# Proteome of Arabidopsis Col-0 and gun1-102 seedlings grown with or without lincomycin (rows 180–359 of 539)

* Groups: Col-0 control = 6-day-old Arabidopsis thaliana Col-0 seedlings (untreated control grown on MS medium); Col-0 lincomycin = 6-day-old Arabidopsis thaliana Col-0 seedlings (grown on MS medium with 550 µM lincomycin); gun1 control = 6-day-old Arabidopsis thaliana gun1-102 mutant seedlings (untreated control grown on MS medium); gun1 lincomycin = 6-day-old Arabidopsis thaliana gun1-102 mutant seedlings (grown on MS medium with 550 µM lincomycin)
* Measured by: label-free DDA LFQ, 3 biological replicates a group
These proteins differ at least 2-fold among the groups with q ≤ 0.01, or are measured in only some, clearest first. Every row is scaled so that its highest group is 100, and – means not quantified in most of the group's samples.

* DXR 1-deoxy-D-xylulose 5-phosphate reductoisomerase, chloroplastic — Col-0 control = 95, Col-0 lincomycin = 17, gun1 control = 100, gun1 lincomycin = 18
* rps2 Small ribosomal subunit protein uS2c — Col-0 control = 100, Col-0 lincomycin = –, gun1 control = 36, gun1 lincomycin = 4
* LIL3.1 Light-harvesting complex-like protein 3 isotype 1, chloroplastic — Col-0 control = 100, Col-0 lincomycin = 14, gun1 control = 72, gun1 lincomycin = 16
* CPFTSY Cell division protein FtsY homolog, chloroplastic — Col-0 control = 100, Col-0 lincomycin = 10, gun1 control = 45, gun1 lincomycin = 11
* At3g14220 GDSL esterase/lipase At3g14220 — Col-0 control = 17, Col-0 lincomycin = 93, gun1 control = 21, gun1 lincomycin = 100
* APXT L-ascorbate peroxidase T, chloroplastic — Col-0 control = 100, Col-0 lincomycin = 9, gun1 control = 78, gun1 lincomycin = –
* At1g16080 Nuclear protein — Col-0 control = 76, Col-0 lincomycin = 18, gun1 control = 100, gun1 lincomycin = 18
* At2g34460 Uncharacterized protein At2g34460, chloroplastic — Col-0 control = 100, Col-0 lincomycin = 11, gun1 control = 39, gun1 lincomycin = 12
* CPX1 Coproporphyrinogen-III oxidase 1, chloroplastic — Col-0 control = 100, Col-0 lincomycin = 25, gun1 control = 97, gun1 lincomycin = 24
* CBSX2 CBS domain-containing protein CBSX2, chloroplastic — Col-0 control = 100, Col-0 lincomycin = 13, gun1 control = 48, gun1 lincomycin = 9
* FNRL F9L1.8 protein — Col-0 control = 100, Col-0 lincomycin = 7, gun1 control = 99, gun1 lincomycin = 10
* GLDP1 Glycine dehydrogenase (decarboxylating) 1, mitochondrial — Col-0 control = 86, Col-0 lincomycin = 24, gun1 control = 100, gun1 lincomycin = 21
* AXX17_At2g17060 FHA domain-containing protein — Col-0 control = 100, Col-0 lincomycin = –, gun1 control = –, gun1 lincomycin = 6
* At3g62400/At2g47380/At5g61310 Cytochrome c oxidase subunit 5C-2 — Col-0 control = 8, Col-0 lincomycin = 88, gun1 control = –, gun1 lincomycin = 100
* GDCST Aminomethyltransferase, mitochondrial — Col-0 control = 100, Col-0 lincomycin = 24, gun1 control = 90, gun1 lincomycin = 22
* T10F20.7 T10F20.7 protein — Col-0 control = 100, Col-0 lincomycin = 6, gun1 control = –, gun1 lincomycin = 8
* RPE Ribulose-5-phosphate-3-epimerase, chloroplastic — Col-0 control = 96, Col-0 lincomycin = 12, gun1 control = 100, gun1 lincomycin = 12
* AXX17_At5g24570 Protein RETICULATA-RELATED 1, chloroplastic — Col-0 control = 76, Col-0 lincomycin = 22, gun1 control = 100, gun1 lincomycin = 18
* PAP3 Probable plastid-lipid-associated protein 3, chloroplastic — Col-0 control = 93, Col-0 lincomycin = 24, gun1 control = 100, gun1 lincomycin = 21
* TIM8 Mitochondrial import inner membrane translocase subunit TIM8 — Col-0 control = 12, Col-0 lincomycin = 93, gun1 control = 23, gun1 lincomycin = 100
* PSRP2 Small ribosomal subunit protein cS22 — Col-0 control = 75, Col-0 lincomycin = 19, gun1 control = 100, gun1 lincomycin = 21
* At1g62780 Dimethylallyl, adenosine tRNA methylthiotransferase — Col-0 control = 100, Col-0 lincomycin = 10, gun1 control = 96, gun1 lincomycin = –
* At5g06290 2-Cys peroxiredoxin BAS1-like, chloroplastic — Col-0 control = 77, Col-0 lincomycin = 11, gun1 control = 100, gun1 lincomycin = 11
* RD22 BURP domain protein RD22 — Col-0 control = 6, Col-0 lincomycin = 100, gun1 control = –, gun1 lincomycin = 81
* RPL1 Large ribosomal subunit protein uL1c — Col-0 control = 100, Col-0 lincomycin = 22, gun1 control = 94, gun1 lincomycin = 21
* CLPC1 Chaperone protein ClpC1, chloroplastic — Col-0 control = 100, Col-0 lincomycin = 27, gun1 control = 82, gun1 lincomycin = 26
* F17O14.21 Putative elongation factor P (EF-P); 66839-65711 — Col-0 control = 94, Col-0 lincomycin = 20, gun1 control = 100, gun1 lincomycin = 23
* TIM Triosephosphate isomerase, chloroplastic — Col-0 control = 100, Col-0 lincomycin = 31, gun1 control = 97, gun1 lincomycin = 27
* CYP20-3 Peptidyl-prolyl cis-trans isomerase CYP20-3, chloroplastic — Col-0 control = 82, Col-0 lincomycin = 27, gun1 control = 100, gun1 lincomycin = 30
* ATUSP AT3g53990 — Col-0 control = 32, Col-0 lincomycin = 100, gun1 control = 20, gun1 lincomycin = 81
* GPX1 Phospholipid hydroperoxide glutathione peroxidase 1, chloroplastic — Col-0 control = 100, Col-0 lincomycin = 14, gun1 control = 56, gun1 lincomycin = 16
* CSD1 Superoxide dismutase [Cu-Zn] 1 — Col-0 control = 18, Col-0 lincomycin = 81, gun1 control = 20, gun1 lincomycin = 100
* CPN60B1 Chaperonin 60 subunit beta 1, chloroplastic — Col-0 control = 100, Col-0 lincomycin = 31, gun1 control = 96, gun1 lincomycin = 32
* At2g37660 Uncharacterized protein At2g37660, chloroplastic — Col-0 control = 83, Col-0 lincomycin = 22, gun1 control = 100, gun1 lincomycin = 22
* OVA6 Proline--tRNA ligase, chloroplastic/mitochondrial — Col-0 control = 97, Col-0 lincomycin = 24, gun1 control = 100, gun1 lincomycin = 20
* At5g66530 glucose-6-phosphate 1-epimerase — Col-0 control = 100, Col-0 lincomycin = 16, gun1 control = 77, gun1 lincomycin = 14
* At5g16400 Thioredoxin F2, chloroplastic — Col-0 control = 100, Col-0 lincomycin = 17, gun1 control = 99, gun1 lincomycin = 19
* TRXM2 Thioredoxin M2, chloroplastic — Col-0 control = 62, Col-0 lincomycin = 17, gun1 control = 100, gun1 lincomycin = 17
* At4g23680 AT4g23680/F9D16_150 — Col-0 control = 25, Col-0 lincomycin = 100, gun1 control = 33, gun1 lincomycin = 89
* RAF1.2 Rubisco accumulation factor 1.2, chloroplastic — Col-0 control = 100, Col-0 lincomycin = 12, gun1 control = 86, gun1 lincomycin = 11
* PAP13 Probable plastid-lipid-associated protein 13, chloroplastic — Col-0 control = 100, Col-0 lincomycin = 13, gun1 control = 77, gun1 lincomycin = 17
* ABC1K8 Protein ACTIVITY OF BC1 COMPLEX KINASE 8, chloroplastic — Col-0 control = 100, Col-0 lincomycin = 10, gun1 control = 44, gun1 lincomycin = 13
* TUFA Elongation factor Tu, chloroplastic — Col-0 control = 100, Col-0 lincomycin = 29, gun1 control = 96, gun1 lincomycin = 33
* At4g23670 AT4G23670 protein — Col-0 control = 33, Col-0 lincomycin = 100, gun1 control = 40, gun1 lincomycin = 91
* CITRX Thioredoxin-like protein CITRX, chloroplastic — Col-0 control = 100, Col-0 lincomycin = 11, gun1 control = –, gun1 lincomycin = 13
* CDSP32 Thioredoxin-like protein CDSP32, chloroplastic — Col-0 control = 100, Col-0 lincomycin = 9, gun1 control = 18, gun1 lincomycin = 12
* SQD2 Sulfoquinovosyl transferase SQD2 — Col-0 control = 100, Col-0 lincomycin = 15, gun1 control = –, gun1 lincomycin = 13
* At1g04420 NAD(P)-linked oxidoreductase superfamily protein — Col-0 control = 100, Col-0 lincomycin = 14, gun1 control = 47, gun1 lincomycin = 15
* At5g08300 Succinate--CoA ligase [ADP-forming] subunit alpha-1, mitochondrial — Col-0 control = 36, Col-0 lincomycin = 100, gun1 control = 25, gun1 lincomycin = 86
* PTAC2 Pentatricopeptide repeat-containing protein At1g74850, chloroplastic — Col-0 control = 100, Col-0 lincomycin = 13, gun1 control = 40, gun1 lincomycin = 12
* EMB2247 Valine--tRNA ligase, chloroplastic/mitochondrial 2 — Col-0 control = 100, Col-0 lincomycin = 22, gun1 control = 70, gun1 lincomycin = 22
* PYRD Dihydroorotate dehydrogenase (quinone), mitochondrial — Col-0 control = 18, Col-0 lincomycin = 100, gun1 control = 43, gun1 lincomycin = 87
* GATA Glutamyl-tRNA(Gln) amidotransferase subunit A, chloroplastic/mitochondrial — Col-0 control = 96, Col-0 lincomycin = 21, gun1 control = 100, gun1 lincomycin = 29
* CAD9 Probable cinnamyl alcohol dehydrogenase 9 — Col-0 control = 29, Col-0 lincomycin = 88, gun1 control = 30, gun1 lincomycin = 100
* ACX2 Acyl-coenzyme A oxidase 2, peroxisomal — Col-0 control = 29, Col-0 lincomycin = 100, gun1 control = 22, gun1 lincomycin = 84
* At5g35170 Adenylate kinase 5, chloroplastic — Col-0 control = 41, Col-0 lincomycin = 9, gun1 control = 100, gun1 lincomycin = 9
* FZL Probable transmembrane GTPase FZO-like, chloroplastic — Col-0 control = 100, Col-0 lincomycin = 9, gun1 control = 40, gun1 lincomycin = 10
* PDS 15-cis-phytoene desaturase, chloroplastic/chromoplastic — Col-0 control = 100, Col-0 lincomycin = 24, gun1 control = 89, gun1 lincomycin = 29
* FTRC Ferredoxin-thioredoxin reductase catalytic chain, chloroplastic — Col-0 control = 22, Col-0 lincomycin = 9, gun1 control = 100, gun1 lincomycin = 10
* GC1 Epimerase family protein SDR39U1 homolog, chloroplastic — Col-0 control = 100, Col-0 lincomycin = 20, gun1 control = 67, gun1 lincomycin = 23
* CPN60A1 Chaperonin 60 subunit alpha 1, chloroplastic — Col-0 control = 100, Col-0 lincomycin = 36, gun1 control = 94, gun1 lincomycin = 34
* DIT2-1 Dicarboxylate transporter 2.1, chloroplastic — Col-0 control = 93, Col-0 lincomycin = 33, gun1 control = 100, gun1 lincomycin = 32
* CPEFG Elongation factor G, chloroplastic — Col-0 control = 100, Col-0 lincomycin = 33, gun1 control = 82, gun1 lincomycin = 32
* BAS1 2-Cys peroxiredoxin BAS1, chloroplastic — Col-0 control = 100, Col-0 lincomycin = 32, gun1 control = 88, gun1 lincomycin = 32
* At5g58330 Malate dehydrogenase [NADP], chloroplastic — Col-0 control = 100, Col-0 lincomycin = 29, gun1 control = 81, gun1 lincomycin = 29
* PEX11D Peroxisomal membrane protein 11D — Col-0 control = 95, Col-0 lincomycin = 27, gun1 control = 100, gun1 lincomycin = 26
* CYP74A Allene oxide synthase, chloroplastic — Col-0 control = 100, Col-0 lincomycin = 18, gun1 control = 100, gun1 lincomycin = 22
* RTNLB3 Reticulon-like protein B3 — Col-0 control = 24, Col-0 lincomycin = 85, gun1 control = 19, gun1 lincomycin = 100
* RPL13 Large ribosomal subunit protein uL13c — Col-0 control = 100, Col-0 lincomycin = 10, gun1 control = 48, gun1 lincomycin = –
* At1g29470 Probable methyltransferase PMT24 — Col-0 control = 39, Col-0 lincomycin = 100, gun1 control = 27, gun1 lincomycin = 92
* SYNO Asparagine--tRNA ligase, chloroplastic/mitochondrial — Col-0 control = 100, Col-0 lincomycin = 25, gun1 control = 62, gun1 lincomycin = 21
* GSA2 Glutamate-1-semialdehyde 2,1-aminomutase 2, chloroplastic — Col-0 control = 100, Col-0 lincomycin = 31, gun1 control = 83, gun1 lincomycin = 27
* GLDP2 Glycine dehydrogenase (decarboxylating) 2, mitochondrial — Col-0 control = 100, Col-0 lincomycin = 26, gun1 control = 81, gun1 lincomycin = 25
* FAP1 Fatty-acid-binding protein 1 — Col-0 control = 100, Col-0 lincomycin = 30, gun1 control = 84, gun1 lincomycin = 29
* CAC3 Acetyl-coenzyme A carboxylase carboxyl transferase subunit alpha, chloroplastic — Col-0 control = 82, Col-0 lincomycin = 27, gun1 control = 100, gun1 lincomycin = 26
* SAFE1 Rubisco methyltransferase family protein — Col-0 control = 99, Col-0 lincomycin = 23, gun1 control = 100, gun1 lincomycin = 23
* CLPR4 ATP-dependent Clp protease proteolytic subunit-related protein 4, chloroplastic — Col-0 control = 83, Col-0 lincomycin = 25, gun1 control = 100, gun1 lincomycin = 23
* At1g02150 Pentatricopeptide repeat-containing protein At1g02150 — Col-0 control = 94, Col-0 lincomycin = 17, gun1 control = 100, gun1 lincomycin = 19
* ZDS1 Zeta-carotene desaturase, chloroplastic/chromoplastic — Col-0 control = 87, Col-0 lincomycin = 22, gun1 control = 100, gun1 lincomycin = 22
* NIFS1 Cysteine desulfurase, mitochondrial — Col-0 control = 29, Col-0 lincomycin = 100, gun1 control = 31, gun1 lincomycin = 88
* GRXS12 Monothiol glutaredoxin-S12, chloroplastic — Col-0 control = 91, Col-0 lincomycin = 32, gun1 control = 100, gun1 lincomycin = 15
* RPI3 Probable ribose-5-phosphate isomerase 3, chloroplastic — Col-0 control = 100, Col-0 lincomycin = 14, gun1 control = 89, gun1 lincomycin = 14
* SBP2 Selenium-binding protein 2 — Col-0 control = 100, Col-0 lincomycin = 23, gun1 control = 56, gun1 lincomycin = 21
* SDP Nucleic acid-binding, OB-fold-like protein — Col-0 control = 100, Col-0 lincomycin = 14, gun1 control = 40, gun1 lincomycin = 13
* At3g28300/At3g28290 UPF0496 protein At3g28300 — Col-0 control = 30, Col-0 lincomycin = 100, gun1 control = 31, gun1 lincomycin = 100
* FER1 Ferritin-1, chloroplastic — Col-0 control = 22, Col-0 lincomycin = 100, gun1 control = 29, gun1 lincomycin = 91
* CPN10-2 10 kDa chaperonin 2, chloroplastic — Col-0 control = 100, Col-0 lincomycin = 24, gun1 control = 90, gun1 lincomycin = 24
* GSA1 Glutamate-1-semialdehyde 2,1-aminomutase 1, chloroplastic — Col-0 control = 80, Col-0 lincomycin = 22, gun1 control = 100, gun1 lincomycin = 25
* CURT1C Protein CURVATURE THYLAKOID 1C, chloroplastic — Col-0 control = 100, Col-0 lincomycin = 19, gun1 control = 100, gun1 lincomycin = –
* SKL1 Probable inactive shikimate kinase like 1, chloroplastic — Col-0 control = 50, Col-0 lincomycin = 17, gun1 control = 100, gun1 lincomycin = –
* PHS1 Alpha-glucan phosphorylase 1 — Col-0 control = 100, Col-0 lincomycin = 37, gun1 control = 76, gun1 lincomycin = 36
* FAD6 Omega-6 fatty acid desaturase, chloroplastic — Col-0 control = 92, Col-0 lincomycin = 34, gun1 control = 100, gun1 lincomycin = 24
* PDF1B Peptide deformylase 1B, chloroplastic/mitochondrial — Col-0 control = 100, Col-0 lincomycin = 21, gun1 control = 66, gun1 lincomycin = 25
* MTG13.11 Low-density receptor-like protein — Col-0 control = 100, Col-0 lincomycin = 27, gun1 control = 96, gun1 lincomycin = 21
* F7F23.11 GrpE protein homolog — Col-0 control = 99, Col-0 lincomycin = 27, gun1 control = 100, gun1 lincomycin = 32
* MLP423 MLP-like protein 423 — Col-0 control = 29, Col-0 lincomycin = 100, gun1 control = 47, gun1 lincomycin = 85
* PAP10 Purple acid phosphatase 10 — Col-0 control = 35, Col-0 lincomycin = 92, gun1 control = 23, gun1 lincomycin = 100
* FLU Protein FLUORESCENT IN BLUE LIGHT, chloroplastic — Col-0 control = 100, Col-0 lincomycin = 23, gun1 control = 80, gun1 lincomycin = 24
* CP31A 31 kDa ribonucleoprotein, chloroplastic — Col-0 control = 100, Col-0 lincomycin = 33, gun1 control = 91, gun1 lincomycin = 34
* At4g25140 Oleosin 18.5 kDa — Col-0 control = 18, Col-0 lincomycin = 82, gun1 control = 22, gun1 lincomycin = 100
* At1g60690 Probable aldo-keto reductase 3 — Col-0 control = 13, Col-0 lincomycin = 88, gun1 control = –, gun1 lincomycin = 100
* CP29A 29 kDa ribonucleoprotein, chloroplastic — Col-0 control = 70, Col-0 lincomycin = 29, gun1 control = 100, gun1 lincomycin = 26
* RPS23B/RPS23A Small ribosomal subunit protein uS12y — Col-0 control = 40, Col-0 lincomycin = 100, gun1 control = 16, gun1 lincomycin = 77
* EGY2 Probable zinc metalloprotease EGY2, chloroplastic — Col-0 control = 100, Col-0 lincomycin = 14, gun1 control = –, gun1 lincomycin = 18
* At2g30695 peptidylprolyl isomerase — Col-0 control = 77, Col-0 lincomycin = 27, gun1 control = 100, gun1 lincomycin = 31
* EMB1241 GrpE protein homolog — Col-0 control = 89, Col-0 lincomycin = 34, gun1 control = 100, gun1 lincomycin = 33
* T6H22.14 Obg-like ATPase 1 — Col-0 control = 66, Col-0 lincomycin = 16, gun1 control = 100, gun1 lincomycin = 18
* THIC Phosphomethylpyrimidine synthase, chloroplastic — Col-0 control = 100, Col-0 lincomycin = 25, gun1 control = 97, gun1 lincomycin = 29
* PDX11 Pyridoxal 5'-phosphate synthase subunit PDX1.1 — Col-0 control = 84, Col-0 lincomycin = 35, gun1 control = 100, gun1 lincomycin = 37
* LIR1 Light-regulated protein 1, chloroplastic — Col-0 control = 20, Col-0 lincomycin = –, gun1 control = 100, gun1 lincomycin = –
* AOC2 Allene oxide cyclase 2, chloroplastic — Col-0 control = 71, Col-0 lincomycin = –, gun1 control = 100, gun1 lincomycin = 20
* VIPP1 Membrane-associated protein VIPP1, chloroplastic — Col-0 control = 100, Col-0 lincomycin = 36, gun1 control = 88, gun1 lincomycin = 32
* AXX17_At2g07110 Bifunctional inhibitor/plant lipid transfer protein/seed storage helical domain-containing protein — Col-0 control = 90, Col-0 lincomycin = 30, gun1 control = 100, gun1 lincomycin = 37
* ISPG 4-hydroxy-3-methylbut-2-en-1-yl diphosphate synthase (ferredoxin), chloroplastic — Col-0 control = 98, Col-0 lincomycin = 40, gun1 control = 100, gun1 lincomycin = 43
* At4g13200 Uncharacterized protein At4g13200, chloroplastic — Col-0 control = –, Col-0 lincomycin = –, gun1 control = 100, gun1 lincomycin = 22
* At1g76200 NADH dehydrogenase [ubiquinone] 1 beta subcomplex subunit 2 — Col-0 control = 19, Col-0 lincomycin = 97, gun1 control = 34, gun1 lincomycin = 100
* PPOX1 Protoporphyrinogen oxidase 1, chloroplastic — Col-0 control = 94, Col-0 lincomycin = 26, gun1 control = 100, gun1 lincomycin = 29
* GLYR2 Glyoxylate/succinic semialdehyde reductase 2, chloroplastic — Col-0 control = 100, Col-0 lincomycin = 21, gun1 control = 98, gun1 lincomycin = 22
* UGT88A1 UDP-glycosyltransferase 88A1 — Col-0 control = 100, Col-0 lincomycin = 23, gun1 control = 78, gun1 lincomycin = 19
* ACA4 Calcium-transporting ATPase 4, plasma membrane-type — Col-0 control = 100, Col-0 lincomycin = 23, gun1 control = –, gun1 lincomycin = 16
* CP29B RNA-binding protein CP29B, chloroplastic — Col-0 control = 66, Col-0 lincomycin = 22, gun1 control = 100, gun1 lincomycin = 24
* HEMB1 Delta-aminolevulinic acid dehydratase 1, chloroplastic — Col-0 control = 100, Col-0 lincomycin = 38, gun1 control = 85, gun1 lincomycin = 42
* CPN20 20 kDa chaperonin, chloroplastic — Col-0 control = 68, Col-0 lincomycin = 37, gun1 control = 100, gun1 lincomycin = 31
* RPS10A Small ribosomal subunit protein eS10z — Col-0 control = 100, Col-0 lincomycin = 23, gun1 control = 66, gun1 lincomycin = 19
* PER34 Peroxidase 34 — Col-0 control = 41, Col-0 lincomycin = 100, gun1 control = 33, gun1 lincomycin = 82
* At1g22430 Alcohol dehydrogenase-like 1 — Col-0 control = 100, Col-0 lincomycin = 19, gun1 control = –, gun1 lincomycin = 20
* MSRB2 Peptide methionine sulfoxide reductase B2, chloroplastic — Col-0 control = 39, Col-0 lincomycin = 22, gun1 control = 100, gun1 lincomycin = 20
* SCPL49 Serine carboxypeptidase-like 49 — Col-0 control = 25, Col-0 lincomycin = 93, gun1 control = 24, gun1 lincomycin = 100
* HEL Hevein-like preproprotein — Col-0 control = 23, Col-0 lincomycin = 98, gun1 control = –, gun1 lincomycin = 100
* PHOS34 Universal stress protein PHOS34 — Col-0 control = 32, Col-0 lincomycin = 100, gun1 control = 39, gun1 lincomycin = 86
* At4g01870 TolB protein-like protein — Col-0 control = 100, Col-0 lincomycin = 21, gun1 control = 72, gun1 lincomycin = 21
* TIM9 Mitochondrial import inner membrane translocase subunit TIM9 — Col-0 control = 32, Col-0 lincomycin = 100, gun1 control = 39, gun1 lincomycin = 83
* At1g13440 glyceraldehyde-3-phosphate dehydrogenase (phosphorylating) — Col-0 control = 44, Col-0 lincomycin = 71, gun1 control = 27, gun1 lincomycin = 100
* CSN5A COP9 signalosome complex subunit 5a — Col-0 control = 30, Col-0 lincomycin = 100, gun1 control = 35, gun1 lincomycin = 89
* OASB Cysteine synthase, chloroplastic/chromoplastic — Col-0 control = 98, Col-0 lincomycin = 34, gun1 control = 100, gun1 lincomycin = 36
* LOX1 Linoleate 9S-lipoxygenase 1 — Col-0 control = 39, Col-0 lincomycin = 97, gun1 control = 37, gun1 lincomycin = 100
* CYP97B3 Cytochrome P450 97B3, chloroplastic — Col-0 control = 100, Col-0 lincomycin = 29, gun1 control = –, gun1 lincomycin = 32
* psbD Photosystem II D2 protein — Col-0 control = 100, Col-0 lincomycin = –, gun1 control = 36, gun1 lincomycin = –
* psaC Photosystem I iron-sulfur center — Col-0 control = 40, Col-0 lincomycin = –, gun1 control = 100, gun1 lincomycin = –
* At2g43610 Endochitinase At2g43610 — Col-0 control = 34, Col-0 lincomycin = 100, gun1 control = 30, gun1 lincomycin = 94
* EMB2761 Threonine--tRNA ligase, chloroplastic/mitochondrial 2 — Col-0 control = 100, Col-0 lincomycin = –, gun1 control = 76, gun1 lincomycin = 20
* At3g58140 Phenylalanine--tRNA ligase, chloroplastic/mitochondrial — Col-0 control = 100, Col-0 lincomycin = 34, gun1 control = 93, gun1 lincomycin = 30
* GLN1-3 Glutamine synthetase cytosolic isozyme 1-3 — Col-0 control = 49, Col-0 lincomycin = 92, gun1 control = 39, gun1 lincomycin = 100
* UGT75D1 UDP-glycosyltransferase 75D1 — Col-0 control = 100, Col-0 lincomycin = 25, gun1 control = –, gun1 lincomycin = 27
* At1g21350 Thioredoxin superfamily protein — Col-0 control = 100, Col-0 lincomycin = 22, gun1 control = –, gun1 lincomycin = 28
* HIRD11 Dehydrin HIRD11 — Col-0 control = 22, Col-0 lincomycin = 90, gun1 control = 30, gun1 lincomycin = 100
* UPP Uracil phosphoribosyltransferase, chloroplastic — Col-0 control = 100, Col-0 lincomycin = 42, gun1 control = 97, gun1 lincomycin = 38
* ANN1 Annexin D1 — Col-0 control = 42, Col-0 lincomycin = 100, gun1 control = 42, gun1 lincomycin = 94
* CP33 RNA-binding protein CP33, chloroplastic — Col-0 control = 69, Col-0 lincomycin = 21, gun1 control = 100, gun1 lincomycin = 24
* rps8 Small ribosomal subunit protein uS8c — Col-0 control = 100, Col-0 lincomycin = –, gun1 control = 36, gun1 lincomycin = –
* BGAL1 Beta-galactosidase 1 — Col-0 control = 55, Col-0 lincomycin = 100, gun1 control = 33, gun1 lincomycin = 73
* BGLU26 Beta-glucosidase 26, peroxisomal — Col-0 control = 40, Col-0 lincomycin = 100, gun1 control = 22, gun1 lincomycin = 95
* JAL22 Jacalin-related lectin 22 — Col-0 control = 48, Col-0 lincomycin = 100, gun1 control = 41, gun1 lincomycin = 94
* FTSZ1 Cell division protein FtsZ homolog 1, chloroplastic — Col-0 control = 99, Col-0 lincomycin = 32, gun1 control = 100, gun1 lincomycin = 41
* GRXS16 Bifunctional monothiol glutaredoxin-S16, chloroplastic — Col-0 control = 90, Col-0 lincomycin = 34, gun1 control = 100, gun1 lincomycin = 37
* CAO Signal recognition particle 43 kDa protein, chloroplastic — Col-0 control = 100, Col-0 lincomycin = 24, gun1 control = 87, gun1 lincomycin = –
* psaB Photosystem I P700 chlorophyll a apoprotein A2 — Col-0 control = 100, Col-0 lincomycin = –, gun1 control = 32, gun1 lincomycin = –
* MLP28 MLP-like protein 28 — Col-0 control = 24, Col-0 lincomycin = 100, gun1 control = 33, gun1 lincomycin = 90
* At2g44790 Uclacyanin-2 — Col-0 control = 33, Col-0 lincomycin = 93, gun1 control = 47, gun1 lincomycin = 100
* CAT2 Catalase-2 — Col-0 control = 100, Col-0 lincomycin = 44, gun1 control = 92, gun1 lincomycin = 44
* APG3 Peptide chain release factor APG3, chloroplastic — Col-0 control = 100, Col-0 lincomycin = 36, gun1 control = 82, gun1 lincomycin = 35
* ASE2 Amidophosphoribosyltransferase 2, chloroplastic — Col-0 control = 100, Col-0 lincomycin = 30, gun1 control = 55, gun1 lincomycin = 30
* UGT74C1 UDP-glycosyltransferase 74C1 — Col-0 control = 60, Col-0 lincomycin = 26, gun1 control = 100, gun1 lincomycin = 30
* At3g26450 Major latex protein, putative — Col-0 control = 39, Col-0 lincomycin = 100, gun1 control = 33, gun1 lincomycin = 99
* RPL8A Large ribosomal subunit protein uL2z — Col-0 control = 34, Col-0 lincomycin = 100, gun1 control = –, gun1 lincomycin = 96
* DHS2 Phospho-2-dehydro-3-deoxyheptonate aldolase 2, chloroplastic — Col-0 control = 100, Col-0 lincomycin = 37, gun1 control = 100, gun1 lincomycin = 36
* MKP11.4 Endoplasmic reticulum transmembrane protein — Col-0 control = 30, Col-0 lincomycin = 100, gun1 control = 31, gun1 lincomycin = 90
* At5g46580 Pentatricopeptide repeat-containing protein At5g46580, chloroplastic — Col-0 control = 100, Col-0 lincomycin = 38, gun1 control = 77, gun1 lincomycin = 39
* CP33C RNA-binding (RRM/RBD/RNP motifs) family protein — Col-0 control = 100, Col-0 lincomycin = 30, gun1 control = 59, gun1 lincomycin = 32
* TRX2 Thioredoxin H2 — Col-0 control = 26, Col-0 lincomycin = 88, gun1 control = –, gun1 lincomycin = 100
* SEC10a/SEC10b Exocyst complex component SEC10a — Col-0 control = 72, Col-0 lincomycin = 31, gun1 control = 100, gun1 lincomycin = 51
* GSTF6 Glutathione S-transferase F6 — Col-0 control = 43, Col-0 lincomycin = 100, gun1 control = 40, gun1 lincomycin = 95
* IAR4 Pyruvate dehydrogenase E1 component subunit alpha-2, mitochondrial — Col-0 control = 50, Col-0 lincomycin = 100, gun1 control = 40, gun1 lincomycin = 97
* CLPR3 ATP-dependent Clp protease proteolytic subunit-related protein 3, chloroplastic — Col-0 control = 100, Col-0 lincomycin = 23, gun1 control = 62, gun1 lincomycin = 26
* AXX17_At3g54270 Uncharacterized protein — Col-0 control = 100, Col-0 lincomycin = 24, gun1 control = –, gun1 lincomycin = 28
* At2g20760 Clathrin light chain 1 — Col-0 control = 56, Col-0 lincomycin = 100, gun1 control = 39, gun1 lincomycin = 81
* At4g15545 Uncharacterized protein At4g15545 — Col-0 control = 75, Col-0 lincomycin = 27, gun1 control = 100, gun1 lincomycin = 25
* AED3 Aspartyl protease AED3 — Col-0 control = 100, Col-0 lincomycin = 41, gun1 control = 95, gun1 lincomycin = 39
* PPA6 Soluble inorganic pyrophosphatase 6, chloroplastic — Col-0 control = 100, Col-0 lincomycin = 41, gun1 control = 96, gun1 lincomycin = 39
* PNSL5 Photosynthetic NDH subunit of lumenal location 5, chloroplastic — Col-0 control = 100, Col-0 lincomycin = 44, gun1 control = 94, gun1 lincomycin = 41